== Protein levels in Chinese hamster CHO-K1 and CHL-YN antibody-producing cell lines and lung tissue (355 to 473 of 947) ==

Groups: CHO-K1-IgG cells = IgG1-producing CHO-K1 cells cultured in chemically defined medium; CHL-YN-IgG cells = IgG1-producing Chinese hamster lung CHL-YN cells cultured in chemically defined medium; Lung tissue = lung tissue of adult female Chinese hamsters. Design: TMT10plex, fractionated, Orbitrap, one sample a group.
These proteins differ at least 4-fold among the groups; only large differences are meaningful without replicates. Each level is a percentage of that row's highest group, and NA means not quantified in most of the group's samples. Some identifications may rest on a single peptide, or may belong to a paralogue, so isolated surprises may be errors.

id	protein	CHO-K1-IgG cells	CHL-YN-IgG cells	Lung tissue
ERE76958.1	pleckstrin homology-like domain family B member 2	56	10	100
EGW12310.1	hypothetical protein I79_024405	13	10	100
XP_035300264.1	myosin regulatory light chain 2, ventricular/cardiac muscle isoform	5	6	100
XP_027282707.1	mitochondrial 2-oxoglutarate/malate carrier protein isoform X2	25	43	100
EGV92277.1	Alpha-synuclein	8	7	100
XP_027280480.1	nucleolar protein 10 isoform X1	82	100	23
XP_027244528.1	proteasome subunit beta type-8 isoform X1	100	19	67
XP_027288254.1	methyl-CpG-binding protein 2 isoform X2	12	13	100
ERE77981.1	type I inositol-1,4,5-trisphosphate 5-phosphatase-like protein	17	13	100
XP_027278578.1	histamine N-methyltransferase isoform X3	4	4	100
XP_027262297.1	phosphoglucomutase-like protein 5 isoform X2	6	7	100
ERE80280.1	40S ribosomal protein S13	72	100	24
ERE88986.1	prominin-1	12	100	15
EGV99852.1	Tropomodulin-2	5	4	100
XP_007651076.1	syntaxin-7	21	9	100
XP_027282681.1	complement component 1 Q subcomponent-binding protein, mitochondrial isoform X2	23	100	17
XP_027267123.1	pleckstrin homology domain-containing family O member 2 isoform X2	53	16	100
ERE83574.1	bridging integrator 2-like protein	4	5	100
XP_003502610.1	rho GTPase-activating protein 45 isoform X1	3	3	100
XP_027251608.1	alcohol dehydrogenase 1 isoform X2	4	4	100
XP_027249790.1	BTB/POZ domain-containing protein KCTD12	4	5	100
XP_003497253.2	beta-enolase isoform X1	13	16	100
XP_003505906.1	antigen peptide transporter 2	51	22	100
XP_035300606.1	hematopoietic lineage cell-specific protein	6	6	100
ERE84394.1	carbonic anhydrase 3-like protein	9	8	100
XP_003511833.1	spectrin alpha chain, non-erythrocytic 1 isoform X6	11	17	100
ERE71535.1	prostacyclin synthase	12	12	100
ERE81679.1	creatine kinase S-type	4	5	100
XP_035304236.1	formin-like protein 1 isoform X2	4	12	100
XP_027282212.2	dehydrogenase/reductase SDR family member 11 isoform X2	22	9	100
XP_035292896.1	extracellular superoxide dismutase	8	7	100
XP_027270208.1	protein ABHD14B	17	16	100
ERE66874.1	GTPase IMAP family member 1-like protein	4	4	100
XP_027274602.1	protein enabled homolog isoform X2	100	23	75
ERE92698.1	hypothetical protein H671_1g0065	18	100	35
ERE92077.1	hydroxymethylglutaryl-CoA synthase	10	20	100
ERE84121.1	mitogen-activated protein kinase kinase kinase 5	18	100	64
XP_027248258.1	PRKC apoptosis WT1 regulator protein isoform X2	74	18	100
XP_016831033.1	60S ribosomal protein L5 isoform X2	15	100	18
EGW08606.1	Titin	7	8	100
ERE80128.1	protein MRVI1-like protein	6	5	100
XP_003502556.1	claudin-18 isoform X1	3	4	100
XP_027253834.2	protocadherin-1 isoform X2	6	6	100
XP_027252734.2	aldehyde oxidase 3 isoform X2	10	12	100
ERE83629.1	glutamate decarboxylase-like protein 1	49	22	100
ERE69177.1	periplakin	<1	2	100
8C7J	A Chain A, Fab heavy chain with knob domain	100	11	17
ERE91436.1	N-acetylgalactosaminyltransferase 7-like protein	100	25	28
ERE89548.1	SH2 domain-containing protein 4A	7	8	100
XP_027265541.1	transforming growth factor-beta-induced protein ig-h3	8	8	100
ERE65338.1	serine/threonine-protein kinase PAK 3 isoform 2	100	9	18
EGW10550.1	Ig heavy chain V-II region SESS	9	10	100
XP_035308284.1	collagen alpha-2(IV) chain isoform X2	10	15	100
ERE78203.1	serine/threonine-protein kinase PAK 3 isoform 3	100	9	49
ERE91876.1	semaphorin-3G	4	7	100
XP_027260613.1	translin-associated protein X isoform X2	24	100	85
XP_027263608.1	rho guanine nucleotide exchange factor 17 isoform X2	38	24	100
XP_027268162.1	amyloid-beta precursor protein isoform X2	59	24	100
XP_027267079.1	tropomyosin alpha-1 chain isoform X5	6	4	100
XP_027248120.1	protein LLP homolog	72	100	20
XP_027255601.1	cytidine deaminase	100	22	32
ERE72878.1	sodium/potassium-transporting ATPase subunit alpha-4	5	5	100
ERE88393.1	histone H2A.V-like protein	30	21	100
EGV94425.1	Importin-5	8	9	100
XP_027250024.1	glutathione S-transferase theta-3	21	41	100
ERE71806.1	putative partitioning defective 6 beta	24	14	100
XP_027257157.1	complement component C9	6	8	100
XP_035314005.1	engulfment and cell motility protein 1 isoform X1	25	11	100
ERE82886.1	cytochrome P450 4A12-like isoform 1	7	9	100
ERE60457.1	plasma glutamate carboxypeptidase-like protein	13	20	100
XP_027253082.1	tubulin alpha-4A chain isoform X1	18	100	41
ERE78546.1	coagulation factor XIII A chain	4	4	100
XP_035311850.1	paralemmin-1 isoform X1	47	17	100
XP_027248454.1	transmembrane and coiled-coil domain protein 3 isoform X2	8	25	100
XP_027251650.1	PDZ and LIM domain protein 5 isoform X4	100	21	59
ERE92607.1	putative UPF0765 protein C10orf58 like protein	3	8	100
ERE87501.1	mast cell protease 1-like protein	2	2	100
EGW11711.1	Glycosylphosphatidylinositol-anchored high density lipoprotein-binding protein 1	7	7	100
XP_027286078.1	CCAAT/enhancer-binding protein alpha	17	100	28
XP_027251188.1	rab11 family-interacting protein 1 isoform X2	9	35	100
EGW12804.1	Ig mu chain C region	6	6	100
XP_035293763.1	syntaxin-3 isoform X1	16	16	100
XP_027255932.1	lysophosphatidylcholine acyltransferase 1 isoform X2	12	14	100
EGW07083.1	Ig lambda chain V-VI region SUT	1	1	100
XP_027251270.1	glutathione S-transferase	9	6	100
ERE88203.1	four and a half LIM domain protein 2	100	48	24
XP_027278163.1	catalase isoform X1	4	32	100
XP_027275522.1	dedicator of cytokinesis protein 4 isoform X2	57	20	100
XP_027253250.2	prothymosin alpha isoform X2	55	100	19
XP_027275172.1	receptor expression-enhancing protein 6 isoform X2	24	100	39
XP_027268912.1	septin-5 isoform X3	100	13	32
XP_035297598.1	junctional protein associated with coronary artery disease	7	8	100
ERE88644.1	protein cordon-bleu isoform 1	7	8	100
XP_035317507.1	apolipoprotein A-IV isoform X1	4	4	100
XP_035298859.1	mimecan	4	4	100
XP_027277349.1	peptidyl-prolyl cis-trans isomerase FKBP1A isoform X2	15	18	100
ERE79462.1	liver carboxylesterase 1-like protein	100	9	55
XP_035304053.1	ATP-binding cassette sub-family A member 8-A	8	8	100
FAU	Small ribosomal subunit protein eS30	82	100	23
XP_027258140.1	phospholipid phosphatase 3	20	8	100
XP_027269181.1	claudin-5 isoform X2	3	3	100
ERE90247.1	pleckstrin-like protein	7	4	100
XP_035312034.1	laminin subunit gamma-2 isoform X1	5	6	100
ERE79787.1	solute carrier family 12 member 4	13	9	100
ERE80417.1	carboxypeptidase N catalytic chain-like protein	11	13	100
ERE65145.1	hephaestin-like protein	10	16	100
XP_027262214.1	cGMP-dependent protein kinase 1 isoform X2	7	8	100
EGW04663.1	Protein unc-13-like D	11	14	100
XP_003510002.1	agrin isoform X1	21	14	100
XP_035306663.1	complement factor I isoform X2	12	12	100
B2M	Beta-2-microglobulin	24	16	100
XP_035304831.1	protein AHNAK2 isoform X1	100	15	24
EGW12068.1	Zinc finger BED domain-containing protein 4	100	11	15
NP_001243744.1	glutathione peroxidase 3 precursor	10	9	100
ERE87396.1	nestin-like protein	17	21	100
XP_016832405.1	paxillin isoform X1	28	21	100
ERE69708.1	tubulin beta-1 chain-like protein	15	15	100
EGV95280.1	N(G),N(G)-dimethylarginine dimethylaminohydrolase 2	6	5	100
ERE82504.1	FYN-binding protein	16	11	100